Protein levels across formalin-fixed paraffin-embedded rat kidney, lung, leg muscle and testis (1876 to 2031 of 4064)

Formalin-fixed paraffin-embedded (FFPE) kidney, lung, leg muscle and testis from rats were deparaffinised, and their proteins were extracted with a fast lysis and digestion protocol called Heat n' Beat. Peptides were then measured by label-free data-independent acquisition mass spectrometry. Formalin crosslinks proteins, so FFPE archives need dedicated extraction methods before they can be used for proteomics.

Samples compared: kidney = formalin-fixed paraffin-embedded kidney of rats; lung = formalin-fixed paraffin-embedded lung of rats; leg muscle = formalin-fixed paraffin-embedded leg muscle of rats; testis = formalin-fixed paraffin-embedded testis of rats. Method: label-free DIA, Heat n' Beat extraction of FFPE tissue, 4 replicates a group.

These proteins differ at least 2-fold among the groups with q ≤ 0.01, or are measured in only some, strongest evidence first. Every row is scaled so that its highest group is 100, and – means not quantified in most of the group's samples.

Capn11 (Calcium-activated neutral proteinase 11): kidney = –, lung = 19, leg muscle = –, testis = 100; Nampt (Nicotinamide phosphoribosyltransferase): kidney = 84, lung = 71, leg muscle = 100, testis = 34; Naga (Alpha-N-acetylgalactosaminidase): kidney = 100, lung = 73, leg muscle = 43, testis = 26; A0JPQ1 (Uncharacterized protein C7orf57 homolog): kidney = 100, lung = –, leg muscle = –, testis = 21; Nap1l4 (Nucleosome assembly protein 1-like 4): kidney = 37, lung = 51, leg muscle = 79, testis = 100; Ap3m1 (AP-3 complex subunit mu-1): kidney = 100, lung = 72, leg muscle = 32, testis = 74; Rbmx (RNA-binding motif protein, X chromosome): kidney = 86, lung = 100, leg muscle = 37, testis = 33; Ahcy (Adenosylhomocysteinase): kidney = 100, lung = 44, leg muscle = 34, testis = 44; Pfkfb4 (6-phosphofructo-2-kinase/fructose-2,6-bisphosphatase 4): kidney = 61, lung = 27, leg muscle = –, testis = 100; Isoc2 (Isochorismatase domain-containing protein 2): kidney = 100, lung = 22, leg muscle = –, testis = 34; Pcm1 (Pericentriolar material 1): kidney = 29, lung = 24, leg muscle = –, testis = 100; Arhgef6 (Rho guanine nucleotide exchange factor 6): kidney = 24, lung = 48, leg muscle = 43, testis = 100; Gpd1l (Glycerol-3-phosphate dehydrogenase [NAD(+)]): kidney = 80, lung = 100, leg muscle = 89, testis = 34; Calm1 (Calmodulin 1): kidney = 25, lung = 43, leg muscle = 56, testis = 100; Ndufs5 (NADH dehydrogenase [ubiquinone] iron-sulfur protein 5): kidney = 83, lung = 12, leg muscle = 100, testis = 28; Chid1 (Chitinase domain-containing protein 1): kidney = 27, lung = 33, leg muscle = –, testis = 100; Jak1: kidney = 34, lung = 100, leg muscle = –, testis = 15; Nphp1 (Nephrocystin-1): kidney = 4, lung = 21, leg muscle = –, testis = 100; Fam241a (Family with sequence similarity 241 member A): kidney = –, lung = 18, leg muscle = –, testis = 100; Hspa1a (Heat shock 70 kDa protein 1A): kidney = 32, lung = 61, leg muscle = 100, testis = 34; Gnb2 (Guanine nucleotide-binding protein G(I)/G(S)/G(T) subunit beta-2): kidney = 80, lung = 100, leg muscle = 37, testis = 36; Cyp2a3 (Cytochrome P450 2A3): kidney = –, lung = 100, leg muscle = –, testis = 15; Dalrd3 (DALR anticodon-binding domain-containing protein 3): kidney = 70, lung = 19, leg muscle = –, testis = 100; Rabl2 (RAB, member of RAS oncogene family like 2): kidney = 16, lung = –, leg muscle = –, testis = 100; Snrpd1: kidney = 41, lung = 47, leg muscle = 29, testis = 100; Nploc4 (Nuclear protein localization protein 4 homolog): kidney = 34, lung = 35, leg muscle = 56, testis = 100; Wipf1 (WAS/WASL-interacting protein family member 1): kidney = 24, lung = 85, leg muscle = 100, testis = –; H1f10 (H1.10 linker histone): kidney = 31, lung = 100, leg muscle = 22, testis = 49; Mospd2 (Motile sperm domain-containing protein 2): kidney = 87, lung = 100, leg muscle = –, testis = 23.
Emc2 (ER membrane protein complex subunit 2): kidney = 86, lung = 39, leg muscle = 100, testis = 29; Glo1 (Lactoylglutathione lyase): kidney = 36, lung = 36, leg muscle = 100, testis = 49; Srsf11 (Serine and arginine rich splicing factor 11): kidney = 45, lung = 60, leg muscle = 23, testis = 100; Kank4 (KN motif and ankyrin repeat domains 4): kidney = 17, lung = 100, leg muscle = –, testis = –; Fbln1 (Fibulin-1): kidney = 36, lung = 100, leg muscle = 22, testis = 25; Stat6 (Signal transducer and activator of transcription): kidney = 63, lung = 100, leg muscle = –, testis = 20; Dock5 (Dedicator of cytokinesis 5): kidney = 61, lung = 100, leg muscle = 20, testis = 56; Ppia (Peptidyl-prolyl cis-trans isomerase): kidney = 80, lung = 60, leg muscle = 30, testis = 100; Mrps23 (Small ribosomal subunit protein mS23): kidney = 100, lung = 24, leg muscle = 88, testis = 55; Srsf3: kidney = 42, lung = 42, leg muscle = 21, testis = 100; Btd (Biotinidase): kidney = 100, lung = 36, leg muscle = –, testis = 32; Ap2b1 (AP-2 complex subunit beta): kidney = 72, lung = 79, leg muscle = 36, testis = 100; Polr1c: kidney = 50, lung = 39, leg muscle = 32, testis = 100; Mgst1 (Microsomal glutathione S-transferase 1): kidney = 45, lung = 70, leg muscle = 26, testis = 100; Stoml2 (Stomatin-like protein 2, mitochondrial): kidney = 100, lung = 37, leg muscle = 41, testis = 66; Mtdh (Protein LYRIC): kidney = 64, lung = 55, leg muscle = 100, testis = 30; Inpp1: kidney = 100, lung = 79, leg muscle = 20, testis = 25; Lama3 (Laminin subunit alpha 3): kidney = 13, lung = 100, leg muscle = –, testis = 4; Fip1l1 (Pre-mRNA 3'-end-processing factor FIP1): kidney = 28, lung = 32, leg muscle = –, testis = 100; Nkx2-1 (Homeobox protein Nkx-2.1): kidney = –, lung = 100, leg muscle = –, testis = 14; G6pdx (Glucose-6-phosphate 1-dehydrogenase): kidney = 68, lung = 100, leg muscle = 31, testis = 29; Ift81 (Intraflagellar transport protein 81 homolog): kidney = –, lung = 20, leg muscle = –, testis = 100; Ube2d2b (Ubiquitin-conjugating enzyme E2 D2B): kidney = 34, lung = 29, leg muscle = 32, testis = 100; Ppm1g (Protein phosphatase 1G): kidney = 30, lung = 44, leg muscle = 26, testis = 100; Eng (Endoglin): kidney = 49, lung = 100, leg muscle = –, testis = 12; Ccdc50 (Coiled-coil domain-containing protein 50): kidney = 31, lung = 90, leg muscle = 100, testis = 36; Cops7b (COP9 signalosome subunit 7B): kidney = 12, lung = 26, leg muscle = –, testis = 100; Npc1 (NPC intracellular cholesterol transporter 1): kidney = 23, lung = 100, leg muscle = –, testis = 22; Sorbs1 (Sorbin and SH3 domain containing 1): kidney = 90, lung = 100, leg muscle = 65, testis = 35.
Arhgap29 (Rho GTPase-activating protein 29): kidney = 29, lung = 96, leg muscle = –, testis = 100; Cops6 (COP9 signalosome complex subunit 6): kidney = 48, lung = 36, leg muscle = 58, testis = 100; Tap1 (Antigen peptide transporter 1): kidney = 22, lung = 100, leg muscle = 46, testis = 18; Carm1 (Histone-arginine methyltransferase CARM1): kidney = 40, lung = 52, leg muscle = 100, testis = 29; Taco1 (Translational activator of cytochrome c oxidase 1): kidney = 100, lung = –, leg muscle = 51, testis = 25; Chmp2b (Charged multivesicular body protein 2B): kidney = 37, lung = 77, leg muscle = 29, testis = 100; Inpp1 (Inositol polyphosphate 1-phosphatase): kidney = 84, lung = 100, leg muscle = 54, testis = 23; Bcl2l13 (Bcl2-like 13): kidney = 78, lung = 36, leg muscle = 100, testis = 34; Hpcal1 (Hippocalcin-like protein 1): kidney = 35, lung = 100, leg muscle = 26, testis = 29; Fnbp1 (Formin-binding protein 1): kidney = 54, lung = 100, leg muscle = –, testis = 17; Esyt1 (Extended synaptotagmin-1): kidney = 31, lung = 100, leg muscle = 54, testis = 43; Fdxr (NADPH:adrenodoxin oxidoreductase, mitochondrial): kidney = 54, lung = 17, leg muscle = 17, testis = 100; Rap2b (Ras-related protein Rap-2b): kidney = 29, lung = 100, leg muscle = 22, testis = 45; Sars2 (Serine--tRNA ligase, mitochondrial): kidney = 100, lung = 23, leg muscle = 69, testis = 45; Hsph1 (Heat shock protein 105 kDa): kidney = 100, lung = 54, leg muscle = 34, testis = 33; Lrba (Lipopolysaccharide-responsive and beige-like anchor protein): kidney = 100, lung = 51, leg muscle = 33, testis = 35; Tex33: kidney = –, lung = 26, leg muscle = –, testis = 100; Tmppe (Transmembrane protein with metallophosphoesterase domain): kidney = 79, lung = 100, leg muscle = –, testis = 18; Ift46 (Intraflagellar transport protein 46 homolog): kidney = 13, lung = 22, leg muscle = –, testis = 100; Supt5h (Transcription elongation factor SPT5): kidney = 30, lung = 39, leg muscle = 61, testis = 100; Rhog (Rho-related GTP-binding protein RhoG): kidney = 50, lung = 100, leg muscle = 42, testis = 21; Katnb1 (Katanin p80 WD40 repeat-containing subunit B1): kidney = 10, lung = 9, leg muscle = –, testis = 100; Nudt5 (ADP-sugar pyrophosphatase): kidney = 70, lung = 100, leg muscle = 30, testis = 45; Mydgf (Myeloid-derived growth factor): kidney = 54, lung = 46, leg muscle = 26, testis = 100; Mrpl39 (Large ribosomal subunit protein mL39): kidney = 100, lung = 27, leg muscle = 69, testis = 61; Mrpl58 (Large ribosomal subunit protein mL62): kidney = 100, lung = 25, leg muscle = 84, testis = 50; Celf2 (CUGBP, Elav-like family member 2): kidney = 30, lung = 100, leg muscle = 75, testis = 62; Cdc42ep4 (CDC42 effector protein 4): kidney = 26, lung = 100, leg muscle = 44, testis = 50; Mtmr1 (phosphatidylinositol-3,5-bisphosphate 3-phosphatase): kidney = 20, lung = 23, leg muscle = 100, testis = 16.
Elmo1 (Engulfment and cell motility 1): kidney = 24, lung = 100, leg muscle = –, testis = 35; Snx5 (Sorting nexin-5): kidney = 100, lung = 67, leg muscle = 56, testis = 32; Spats2 (Spermatogenesis associated, serine-rich 2): kidney = 35, lung = 27, leg muscle = –, testis = 100; Acsf2 (Medium-chain acyl-CoA ligase ACSF2, mitochondrial): kidney = 100, lung = 47, leg muscle = 18, testis = 31; Rock2 (Rho-associated protein kinase): kidney = 50, lung = 100, leg muscle = 46, testis = 33; Msrb3: kidney = –, lung = 24, leg muscle = 100, testis = 28; Ero1b (Endoplasmic reticulum oxidoreductase 1 beta): kidney = 20, lung = –, leg muscle = –, testis = 100; Cotl1 (Coactosin-like protein): kidney = 100, lung = 63, leg muscle = 26, testis = 11; Mrtfb (Myocardin related transcription factor B): kidney = 22, lung = 100, leg muscle = –, testis = 32; Hdgfl2 (Hepatoma-derived growth factor-related protein 2): kidney = 31, lung = 49, leg muscle = 24, testis = 100; Efhd2 (EF-hand domain-containing protein D2): kidney = 27, lung = 100, leg muscle = 25, testis = 38; Cmya5: kidney = 12, lung = –, leg muscle = 100, testis = 7; Acsl6 (Long-chain-fatty-acid--CoA ligase): kidney = –, lung = –, leg muscle = 100, testis = 26; Arf6 (ADP-ribosylation factor 6): kidney = 54, lung = 100, leg muscle = –, testis = 29; Mogs (Mannosyl-oligosaccharide glucosidase): kidney = 100, lung = 78, leg muscle = 38, testis = 78; Tuba4a (Tubulin alpha-4A chain): kidney = 56, lung = 69, leg muscle = 39, testis = 100; Ppox (Amine oxidase): kidney = 100, lung = 28, leg muscle = –, testis = 25; Pde6d (Retinal rod rhodopsin-sensitive cGMP 3',5'-cyclic phosphodiesterase subunit delta): kidney = 26, lung = 40, leg muscle = 35, testis = 100; Actr2 (Actin-related protein 2): kidney = 82, lung = 100, leg muscle = 52, testis = 30; Ly6c: kidney = 28, lung = 100, leg muscle = –, testis = –; Pip4p1 (Type 1 phosphatidylinositol 4,5-bisphosphate 4-phosphatase): kidney = 31, lung = 40, leg muscle = –, testis = 100; Ankrd28 (Serine/threonine-protein phosphatase 6 regulatory ankyrin repeat subunit A): kidney = 36, lung = 36, leg muscle = 36, testis = 100; Prkar1a (cAMP-dependent protein kinase type I-alpha regulatory subunit): kidney = 40, lung = 59, leg muscle = 62, testis = 100; Ppm1b (Protein phosphatase 1B): kidney = 51, lung = 36, leg muscle = 43, testis = 100; Adi1 (Acireductone dioxygenase): kidney = 100, lung = 38, leg muscle = 42, testis = 33; Paip2 (Polyadenylate-binding protein-interacting protein 2): kidney = 28, lung = 28, leg muscle = –, testis = 100; Rrp9: kidney = 21, lung = 100, leg muscle = –, testis = 55; Foxred1 (FAD-dependent oxidoreductase domain-containing protein 1): kidney = 100, lung = –, leg muscle = –, testis = 14; Stard10 (StAR-related lipid transfer domain containing 10): kidney = 100, lung = 56, leg muscle = –, testis = 38.
Tmf1 (TATA element modulatory factor 1): kidney = 32, lung = 27, leg muscle = –, testis = 100; Adgrf5 (Adhesion G protein-coupled receptor F5): kidney = 19, lung = 100, leg muscle = –, testis = –; Itih5 (Inter-alpha-trypsin inhibitor heavy chain 5): kidney = 99, lung = 49, leg muscle = 100, testis = 18; Pa2g4 (Proliferation-associated protein 2G4): kidney = 53, lung = 41, leg muscle = 46, testis = 100; Ppp1r14b (Protein phosphatase 1 regulatory subunit 14B): kidney = 27, lung = 54, leg muscle = 67, testis = 100; Ryr1 (Ryanodine receptor 1): kidney = 4, lung = –, leg muscle = 100, testis = 8; Abcc4 (Cystic fibrosis transmembrane conductance regulator): kidney = 100, lung = 60, leg muscle = 23, testis = 20; Ublcp1 (Ubiquitin-like domain-containing CTD phosphatase 1): kidney = 24, lung = 32, leg muscle = –, testis = 100; Rab4b (Ras-related protein Rab-4B): kidney = 41, lung = 48, leg muscle = 98, testis = 100; Nme2 (Nucleoside diphosphate kinase B): kidney = 100, lung = 38, leg muscle = 70, testis = 52; Pafah1b2 (Platelet-activating factor acetylhydrolase IB subunit alpha2): kidney = 53, lung = 73, leg muscle = 25, testis = 100; Taf6 (Transcription initiation factor TFIID subunit 6): kidney = 19, lung = 44, leg muscle = –, testis = 100; Strip1: kidney = 32, lung = 60, leg muscle = 100, testis = 28; Xpo1 (Exportin-1): kidney = 45, lung = 58, leg muscle = 35, testis = 100; Coq6 (Ubiquinone biosynthesis monooxygenase COQ6, mitochondrial): kidney = 59, lung = 17, leg muscle = 100, testis = 41; Cybc1 (Cytochrome b-245 chaperone 1): kidney = 34, lung = 100, leg muscle = 37, testis = 20; Kifap3 (Kinesin-associated protein 3): kidney = 21, lung = 33, leg muscle = –, testis = 100; Ap2a2 (AP-2 complex subunit alpha-2): kidney = 100, lung = 72, leg muscle = 34, testis = 31; Erlin2 (Erlin-2): kidney = 69, lung = 39, leg muscle = 42, testis = 100; Rab23 (Ras-related protein Rab-23): kidney = 100, lung = 58, leg muscle = –, testis = 25; Gnb4 (Guanine nucleotide-binding protein subunit beta-4): kidney = 17, lung = 100, leg muscle = –, testis = –; Ube2j1 (Ubiquitin-conjugating enzyme E2, J1): kidney = 26, lung = 43, leg muscle = –, testis = 100; Nckap1 (Nck-associated protein 1): kidney = 77, lung = 100, leg muscle = 89, testis = 28; C8b (Complement component C8 beta chain): kidney = 40, lung = 100, leg muscle = –, testis = 26; Camk2a (Calcium/calmodulin-dependent protein kinase II alpha): kidney = 17, lung = 64, leg muscle = 100, testis = 38; Cdipt (CDP-diacylglycerol--inositol 3-phosphatidyltransferase): kidney = 64, lung = 100, leg muscle = –, testis = 19; Mrpl27: kidney = 100, lung = 22, leg muscle = 93, testis = 48; ENSRNOG00000069878 (Uncharacterized protein): kidney = 10, lung = 55, leg muscle = 100, testis = –; Arhgef1 (Rho guanine nucleotide exchange factor 1): kidney = 33, lung = 100, leg muscle = 32, testis = 22.
Kbtbd11 (Kelch repeat and BTB domain containing 11): kidney = 100, lung = 25, leg muscle = –, testis = 47; Slirp (SRA stem-loop-interacting RNA-binding protein, mitochondrial): kidney = 100, lung = 25, leg muscle = 79, testis = 54; Uba3 (NEDD8-activating enzyme E1 catalytic subunit): kidney = 36, lung = 33, leg muscle = 47, testis = 100; Timm13 (Mitochondrial import inner membrane translocase subunit Tim13): kidney = 100, lung = 24, leg muscle = 62, testis = 56; Trappc6b (Trafficking protein particle complex subunit 6B): kidney = 49, lung = 69, leg muscle = 17, testis = 100; Uimc1 (BRCA1-A complex subunit RAP80): kidney = –, lung = 25, leg muscle = –, testis = 100; Inpp5k (Inositol polyphosphate-5-phosphatase K): kidney = 23, lung = 67, leg muscle = –, testis = 100; Mars1 (Methionine--tRNA ligase, cytoplasmic): kidney = 71, lung = 41, leg muscle = 50, testis = 100; Eri3 (ERI1 exoribonuclease family member 3): kidney = 18, lung = 23, leg muscle = 100, testis = 59; Vapb (Vesicle-associated membrane protein-associated protein B): kidney = 38, lung = 36, leg muscle = 100, testis = 31; Ranbp3 (RAN binding protein 3): kidney = 34, lung = 44, leg muscle = 100, testis = 95.